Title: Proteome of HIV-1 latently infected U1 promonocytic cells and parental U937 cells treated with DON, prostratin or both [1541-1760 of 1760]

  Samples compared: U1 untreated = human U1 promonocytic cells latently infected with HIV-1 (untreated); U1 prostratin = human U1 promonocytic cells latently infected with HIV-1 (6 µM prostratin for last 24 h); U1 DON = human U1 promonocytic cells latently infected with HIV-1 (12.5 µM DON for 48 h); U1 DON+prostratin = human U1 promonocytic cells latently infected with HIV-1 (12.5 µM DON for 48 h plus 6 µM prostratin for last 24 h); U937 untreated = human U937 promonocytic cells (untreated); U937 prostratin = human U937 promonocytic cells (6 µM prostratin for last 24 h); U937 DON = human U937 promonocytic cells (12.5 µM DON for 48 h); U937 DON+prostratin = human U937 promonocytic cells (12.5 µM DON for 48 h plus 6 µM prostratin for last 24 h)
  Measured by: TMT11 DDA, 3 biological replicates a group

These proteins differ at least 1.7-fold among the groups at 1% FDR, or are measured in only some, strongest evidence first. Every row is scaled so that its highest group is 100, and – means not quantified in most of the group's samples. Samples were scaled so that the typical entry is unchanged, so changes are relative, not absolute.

gene,name,U1 untreated,U1 prostratin,U1 DON,U1 DON+prostratin,U937 untreated,U937 prostratin,U937 DON,U937 DON+prostratin
FBRS,Probable fibrosin-1,88,87,94,100,69,59,70,55
ROGDI,Protein rogdi homolog,58,64,58,57,85,100,81,84
SRF,Serum response factor,94,95,87,100,69,59,64,55
DYM,Dymeclin,96,100,77,74,79,68,61,52
PBXIP1,Pre-B-cell leukemia transcription factor-interacting protein 1,83,97,89,100,63,70,52,61
CASP7,Caspase-7,52,64,74,82,86,100,92,98
VMP1,Vacuole membrane protein 1,39,62,44,44,76,62,80,100
BRMS1L,Breast cancer metastasis-suppressor 1-like protein,81,85,99,100,53,63,68,70
ABHD17C,Alpha/beta hydrolase domain-containing protein 17C,49,65,69,63,49,66,100,90
H1-4,Histone H1.4,28,26,57,55,45,27,100,55
KBTBD8,Kelch repeat and BTB domain-containing protein 8,59,100,66,83,52,57,62,63
TRIM32,E3 ubiquitin-protein ligase TRIM32,80,81,92,100,57,55,66,61
AFG2B,ATPase family gene 2 protein homolog B,60,60,63,56,81,83,100,100
BCL11A,BCL11 transcription factor A,45,40,62,66,77,65,100,92
TTC33,Tetratricopeptide repeat protein 33,62,55,80,82,91,99,100,98
CHCHD7,Coiled-coil-helix-coiled-coil-helix domain-containing protein 7,100,63,85,77,58,71,55,59
CHTOP,Chromatin target of PRMT1 protein,67,79,50,52,97,100,58,58
PPP2R5A,Serine/threonine-protein phosphatase 2A 56 kDa regulatory subunit alpha isoform,50,67,60,62,77,100,66,74
CYP2S1,Cytochrome P450 2S1,82,75,100,99,49,53,77,80
CETN3,Centrin-3,76,68,61,56,100,72,67,62
NOL8,Nucleolar protein 8,100,80,81,84,72,65,63,54
CDC20,Cell division cycle protein 20 homolog,100,87,97,84,84,80,74,55
TRIM27,Zinc finger protein RFP,97,80,100,83,69,72,54,58
BBX,HMG box transcription factor BBX,80,53,72,75,82,100,73,69
CAMKK2,Calcium/calmodulin-dependent protein kinase kinase 2,85,56,53,56,100,79,60,58
PTTG1IP,Pituitary tumor-transforming gene 1 protein-interacting protein,57,95,72,100,80,85,90,89
POP4,Ribonuclease P protein subunit p29,44,53,48,47,89,100,72,77
ERAL1,"GTPase Era, mitochondrial",80,77,57,53,98,100,59,67
GRPEL2,"GrpE protein homolog 2, mitochondrial",85,54,76,66,100,75,86,92
FAM162A,Protein FAM162A,84,74,100,88,65,57,71,67
TUBAL3,Tubulin alpha chain-like 3,84,100,85,86,57,56,61,74
MVB12A,Multivesicular body subunit 12A,49,65,67,58,65,70,74,100
TRIM38,E3 ubiquitin-protein ligase TRIM38,78,81,94,100,51,61,55,73
IRF2BPL,Probable E3 ubiquitin-protein ligase IRF2BPL,51,100,46,47,45,53,46,47
POMP,Proteasome maturation protein,42,59,36,33,35,100,47,44
KANK2,KN motif and ankyrin repeat domain-containing protein 2,64,86,74,83,53,100,53,63
SCAF1,"Splicing factor, arginine/serine-rich 19",73,66,100,90,67,50,81,67
ARL15,ADP-ribosylation factor-like protein 15,52,82,59,67,75,88,100,99
NME6,Nucleoside diphosphate kinase 6,80,66,99,100,56,67,69,67
NET1,Neuroepithelial cell-transforming gene 1 protein,90,50,71,57,100,54,78,59
PARP4,Protein mono-ADP-ribosyltransferase PARP4,55,100,73,64,68,79,67,61
PRKX,cAMP-dependent protein kinase catalytic subunit PRKX,63,56,46,52,82,100,66,83
MND1,Meiotic nuclear division protein 1 homolog,61,51,74,70,83,72,100,86
CGAS,Cyclic GMP-AMP synthase,50,55,75,83,65,62,100,89
TTN,Titin,66,100,78,66,49,62,54,49
ZNF646,Zinc finger protein 646,85,74,100,94,51,53,60,63
SUV39H2,Histone-lysine N-methyltransferase SUV39H2,61,48,87,94,54,48,100,89
AP3B2,AP-3 complex subunit beta-2,100,88,70,65,64,45,65,54
H2AX,Histone H2AX,63,62,100,97,53,41,81,52
DGKE,Diacylglycerol kinase epsilon,47,51,53,55,58,76,87,100
RHOT1,Mitochondrial Rho GTPase 1,61,57,73,72,84,84,100,94
CHLSN,Protein cholesin,56,52,61,61,100,74,94,96
HSP90AB4P,Putative heat shock protein HSP 90-beta 4,99,74,94,100,44,42,48,55
GOSR2,Golgi SNAP receptor complex member 2,64,100,87,91,57,63,53,59
DDX28,Probable ATP-dependent RNA helicase DDX28,100,94,57,54,91,88,74,64
TMEM63A,Mechanosensitive cation channel TMEM63A,63,74,100,99,56,65,91,86
DNAJC5,DnaJ homolog subfamily C member 5,100,92,92,100,57,58,62,58
MKI67,Proliferation marker protein Ki-67,87,73,96,100,55,46,86,65
PTPRJ,Receptor-type tyrosine-protein phosphatase eta,74,100,73,71,61,56,58,62
PDCD11,Protein RRP5 homolog,100,82,80,73,75,64,62,57
TWNK,Twinkle mtDNA helicase,100,69,96,95,50,50,57,62
AGFG1,Arf-GAP domain and FG repeat-containing protein 1,88,100,84,88,53,61,50,54
AP4B1,AP-4 complex subunit beta-1,50,65,62,67,71,80,86,100
ZBED1,E3 SUMO-protein ligase ZBED1,100,90,98,99,62,49,67,63
PARP2,Poly [ADP-ribose] polymerase 2,65,52,78,74,72,62,100,87
MIER3,Mesoderm induction early response protein 3,76,100,82,79,55,55,55,52
UTP11,Probable U3 small nucleolar RNA-associated protein 11,100,58,51,48,69,57,52,51
CYP20A1,Cytochrome P450 20A1,58,69,96,92,58,72,93,100
ITPR3,"Inositol 1,4,5-trisphosphate-gated calcium channel ITPR3",90,88,99,100,52,55,57,59
MECP2,Methyl-CpG-binding protein 2,48,44,66,72,65,69,100,92
PCLO,Protein piccolo,79,66,78,100,57,52,52,51
ATP5MJ,"ATP synthase F(0) complex subunit j, mitochondrial",100,86,77,87,63,53,59,65
PIMREG,Protein PIMREG,90,68,100,95,63,64,70,46
BCAS3,BCAS3 microtubule associated cell migration factor,60,67,56,48,85,100,69,80
HENMT1,Small RNA 2'-O-methyltransferase,100,57,64,58,82,77,70,51
CENPB,Major centromere autoantigen B,62,56,75,79,72,70,98,100
TCF25,Ribosome quality control complex subunit TCF25,100,94,71,67,75,69,62,57
ASXL3,Putative Polycomb group protein ASXL3,69,87,100,97,56,50,75,64
RIPK3,Receptor-interacting serine/threonine-protein kinase 3,86,91,100,98,52,60,75,67
DAD1,Dolichyl-diphosphooligosaccharide--protein glycosyltransferase subunit DAD1,80,84,97,100,55,58,86,82
DHX33,ATP-dependent RNA helicase DHX33,70,57,66,61,100,76,83,70
SMYD4,Protein-lysine N-methyltransferase SMYD4,64,80,100,88,52,50,67,54
SHARPIN,Sharpin,91,78,100,98,64,56,76,66
IFIH1,Interferon-induced helicase C domain-containing protein 1,50,100,55,64,54,65,50,46
ABT1,Activator of basal transcription 1,73,67,44,44,100,81,56,52
TOP1,DNA topoisomerase 1,58,49,90,90,47,44,100,84
HAAO,"3-hydroxyanthranilate 3,4-dioxygenase",81,76,100,83,55,66,66,66
C14orf119,Uncharacterized protein C14orf119,85,100,80,71,61,74,54,54
NEMP1,Nuclear envelope integral membrane protein 1,48,60,81,81,58,80,86,100
TMED5,Transmembrane emp24 domain-containing protein 5,60,85,66,57,72,70,89,100
NAF1,H/ACA ribonucleoprotein complex non-core subunit NAF1,100,58,61,48,81,58,61,55
CHKA,Choline kinase alpha,75,100,82,83,57,64,60,58
LENG1,Leukocyte receptor cluster member 1,57,59,61,73,100,100,87,97
ENDOG,"Endonuclease G, mitochondrial",69,62,88,100,47,35,37,37
CEP128,Centrosomal protein of 128 kDa,74,75,92,100,60,56,63,66
ERGIC1,Endoplasmic reticulum-Golgi intermediate compartment protein 1,78,71,89,100,65,57,95,99
MARK3,MAP/microtubule affinity-regulating kinase 3,54,73,83,87,53,76,69,100
DENND1B,DENN domain-containing protein 1B,64,65,100,79,51,68,51,68
EBP,"3-beta-hydroxysteroid-Delta(8),Delta(7)-isomerase",54,61,87,100,50,41,74,67
NUSAP1,Nucleolar and spindle-associated protein 1,100,89,75,73,81,88,65,56
LPIN1,Phosphatidate phosphatase LPIN1,60,80,74,73,52,100,58,69
NOL12,Nucleolar protein 12,55,51,45,37,100,90,52,45
CD4,T-cell surface glycoprotein CD4,56,57,44,45,100,49,53,40
NOTCH1,Neurogenic locus notch homolog protein 1,77,100,91,82,43,50,60,51
LBR,Delta(14)-sterol reductase LBR,67,76,99,100,56,57,75,65
KCTD9,BTB/POZ domain-containing protein KCTD9,62,100,64,61,57,63,50,66
ALKBH1,Nucleic acid dioxygenase ALKBH1,80,76,91,100,53,50,56,53
RBL1,Retinoblastoma-like protein 1,57,92,56,57,71,100,52,54
MFNG,"Beta-1,3-N-acetylglucosaminyltransferase manic fringe",100,82,82,83,68,55,64,54
PES1,Pescadillo homolog,90,71,65,62,100,73,64,57
CENPS,Centromere protein S,66,57,73,71,99,83,100,97
ISG15,Ubiquitin-like protein ISG15,75,100,86,93,57,67,67,68
CCPG1,Cell cycle progression protein 1,63,100,76,81,38,46,64,72
PHF2,Lysine-specific demethylase PHF2,79,74,92,100,58,55,68,63
NEIL2,Endonuclease 8-like 2,100,77,98,93,51,50,58,48
MTMR12,Myotubularin-related protein 12,100,96,90,92,56,67,75,80
ACTN3,Alpha-actinin-3,98,100,88,98,47,66,43,55
SLC27A3,Long-chain fatty acid transport protein 3,53,61,70,77,63,79,100,92
RAB2B,Ras-related protein Rab-2B,76,80,80,100,54,48,66,64
N4BP2,NEDD4-binding protein 2,43,50,51,50,43,100,50,56
TADA3,Transcriptional adapter 3,41,59,63,56,100,99,95,81
EYA3,Protein phosphatase EYA3,69,69,60,56,100,74,72,65
MAZ,Myc-associated zinc finger protein,66,62,91,100,49,54,64,53
CDK19,Cyclin-dependent kinase 19,56,62,45,49,78,100,72,78
TIGAR,"Fructose-2,6-bisphosphatase TIGAR",78,100,79,81,55,66,60,63
GNG7,Guanine nucleotide-binding protein G(I)/G(S)/G(O) subunit gamma-7,44,42,52,53,65,93,90,100
RIPOR1,Rho family-interacting cell polarization regulator 1,90,100,81,73,47,55,45,45
BNIP2,BCL2/adenovirus E1B 19 kDa protein-interacting protein 2,48,64,53,48,85,100,62,67
TMEM68,DGAT1/2-independent enzyme synthesizing storage lipids,56,62,71,68,82,85,96,100
DNAH2,Dynein axonemal heavy chain 2,70,62,88,100,59,69,61,57
DBN1,Drebrin,60,100,70,72,78,82,48,60
ABHD14B,Putative protein-lysine deacylase ABHD14B,60,46,75,68,78,85,89,100
CDCA8,Borealin,69,52,97,84,75,60,100,87
SPRY2,Protein sprouty homolog 2,73,100,67,85,64,69,56,67
IAH1,Isoamyl acetate-hydrolyzing esterase 1 homolog,96,92,100,86,56,61,67,75
DPH6,Diphthine--ammonia ligase,56,71,58,68,85,97,100,96
GET1,Guided entry of tail-anchored proteins factor 1,56,62,69,69,73,74,89,100
VPS13B,Intermembrane lipid transfer protein VPS13B,77,85,100,99,55,54,71,68
GSDMA,Gasdermin-A,58,83,50,70,100,72,61,52
UBE2R2,Ubiquitin-conjugating enzyme E2 R2,63,95,57,73,100,92,70,76
MAPDA,N6-Methyl-AMP deaminase,46,60,64,63,69,81,94,100
PALLD,Palladin,88,79,97,100,60,57,72,76
AGXT2,"Alanine--glyoxylate aminotransferase 2, mitochondrial",91,87,85,100,92,69,60,52
C2orf69,Mitochondrial protein C2orf69,91,91,94,100,57,61,54,60
PEX16,Peroxisomal membrane protein PEX16,83,76,100,95,56,64,79,71
ECI1,"Enoyl-CoA delta isomerase 1, mitochondrial",78,67,91,96,57,58,100,92
TAF4,Transcription initiation factor TFIID subunit 4,95,70,100,96,62,51,59,58
CCDC150,Coiled-coil domain-containing protein 150,100,89,78,91,89,70,67,52
HRAS,GTPase HRas,76,100,83,87,57,62,72,65
NSMCE4A,Non-structural maintenance of chromosomes element 4 homolog A,57,63,72,77,82,84,92,100
ZFP91,E3 ubiquitin-protein ligase ZFP91,50,60,61,62,88,73,100,75
PGPEP1,Pyroglutamyl-peptidase 1,69,73,100,89,52,85,63,78
FUT8,"Alpha-(1,6)-fucosyltransferase",93,78,100,90,62,55,65,72
MED13L,Mediator of RNA polymerase II transcription subunit 13-like,61,67,48,63,82,100,69,72
SLC27A2,Long-chain fatty acid transport protein 2,53,66,66,70,93,89,100,100
PPOX,Protoporphyrinogen oxidase,86,76,94,100,56,59,66,63
MFSD1,Lysosomal dipeptide transporter MFSD1,93,80,56,56,100,66,60,54
PTTG1,Securin,100,87,90,91,54,56,60,65
PANK3,Pantothenate kinase 3,100,93,91,90,76,65,57,67
RECQL4,ATP-dependent DNA helicase Q4,74,64,100,97,62,53,71,67
RAD54L2,Helicase ARIP4,92,94,96,100,78,69,66,52
H1-0,Histone H1.0,82,77,96,100,48,50,93,81
NEPRO,Nucleolus and neural progenitor protein,100,85,89,76,71,69,56,55
INCENP,Inner centromere protein,70,57,100,93,72,48,91,68
SP3,Transcription factor Sp3,68,72,100,96,58,57,71,62
SCOC,Short coiled-coil protein,69,74,63,62,100,83,61,56
ALYREF,THO complex subunit 4,67,57,56,57,100,94,78,72
RAP1B,Ras-related protein Rap-1b,45,67,68,54,73,86,82,100
SLC9A6,Sodium/hydrogen exchanger 6,49,69,78,62,78,100,73,62
TMEM230,Transmembrane protein 230,67,75,97,100,55,55,82,72
ZNF384,Zinc finger protein 384,59,57,93,100,54,48,68,67
NRM,Nurim,73,57,84,97,69,77,100,91
HMGN2,Non-histone chromosomal protein HMG-17,59,52,86,100,66,56,87,74
S100A9,Protein S100-A9,52,83,67,79,72,100,56,60
FES,Tyrosine-protein kinase Fes/Fps,66,53,67,75,79,89,98,100
H2AC20,Histone H2A type 2-C,78,53,73,63,75,76,100,86
MPDU1,Mannose-P-dolichol utilization defect 1 protein,69,88,100,89,57,58,86,91
H1-1,Histone H1.1,93,84,93,91,70,51,100,78
CARD6,Caspase recruitment domain-containing protein 6,74,100,91,93,57,74,73,82
MBD4,Methyl-CpG-binding domain protein 4,57,61,100,93,56,50,61,47
MTRES1,Mitochondrial transcription rescue factor 1,54,49,71,68,63,69,86,100
ORC6,Origin recognition complex subunit 6,72,63,57,61,100,99,70,72
TDRD3,Tudor domain-containing protein 3,100,70,93,90,50,54,59,52
SLC19A1,Reduced folate transporter,100,80,69,81,59,47,66,55
ALG2,"Alpha-1,3/1,6-mannosyltransferase ALG2",80,80,95,100,54,55,68,68
PLEKHD1,Pleckstrin homology domain-containing family D member 1,91,56,68,69,93,90,100,100
CMC2,COX assembly mitochondrial protein 2 homolog,70,62,55,58,95,100,80,88
UNG,Uracil-DNA glycosylase,88,50,85,85,87,85,97,100
SDCCAG8,Serologically defined colon cancer antigen 8,74,95,70,67,100,90,57,55
CRIPT,Cysteine-rich PDZ-binding protein,84,89,68,88,70,100,56,66
GOLGA8M,Golgin subfamily A member 8M,89,57,78,87,100,73,76,95
HMGN1,Non-histone chromosomal protein HMG-14,65,53,80,100,63,54,58,60
SMNDC1,Survival of motor neuron-related-splicing factor 30,100,91,79,78,100,84,72,55
MID1IP1,Mid1-interacting protein 1,94,78,73,66,100,61,60,50
ZNF277,Zinc finger protein 277,100,82,99,92,53,78,77,61
ZNF280D,Zinc finger protein 280D,51,53,70,71,83,80,100,80
RLIG1,RNA ligase 1,65,55,85,53,100,94,95,92
MPC2,Mitochondrial pyruvate carrier 2,58,53,62,59,71,68,89,100
CASTOR2,Cytosolic arginine sensor for mTORC1 subunit 2,70,100,58,71,57,88,61,66
OTUD5,OTU domain-containing protein 5,82,74,100,92,63,67,67,55
MBD1,Methyl-CpG-binding domain protein 1,66,76,98,97,55,60,100,83
TMOD2,Tropomodulin-2,57,72,63,67,79,98,98,100
ITGB3BP,Centromere protein R,58,61,73,65,81,75,88,100
SMYD2,N-lysine methyltransferase SMYD2,90,65,70,51,100,88,90,78
BICD1,Protein bicaudal D homolog 1,83,100,73,81,74,53,61,65
GZF1,GDNF-inducible zinc finger protein 1,100,82,77,63,71,81,57,54
FBXO5,F-box only protein 5,81,76,100,90,68,52,78,77
RAB33B,Ras-related protein Rab-33B,71,88,89,100,56,75,84,77
IFIT3,Interferon-induced protein with tetratricopeptide repeats 3,53,89,57,62,59,100,68,68
ZBTB33,Transcriptional regulator Kaiso,100,81,95,85,65,77,71,53
ATP1A2,Sodium/potassium-transporting ATPase subunit alpha-2,84,76,95,100,54,67,77,76
MRFAP1,MORF4 family-associated protein 1,73,75,58,61,100,83,68,78
MIDEAS,Mitotic deacetylase-associated SANT domain protein,72,100,87,74,57,69,57,58
CNST,Consortin,82,100,91,93,61,56,72,66
CD37,Leukocyte antigen CD37,77,81,100,92,55,60,71,62
TRIM16,Tripartite motif-containing protein 16,75,100,100,90,56,63,73,76
MLLT1,Protein ENL,81,68,66,62,100,74,66,56
DSP,Desmoplakin,75,86,56,93,100,82,87,62
SPINDOC,Spindlin interactor and repressor of chromatin-binding protein,57,91,76,75,93,100,88,86
COX11,"Cytochrome c oxidase assembly protein COX11, mitochondrial",67,57,59,74,67,78,100,99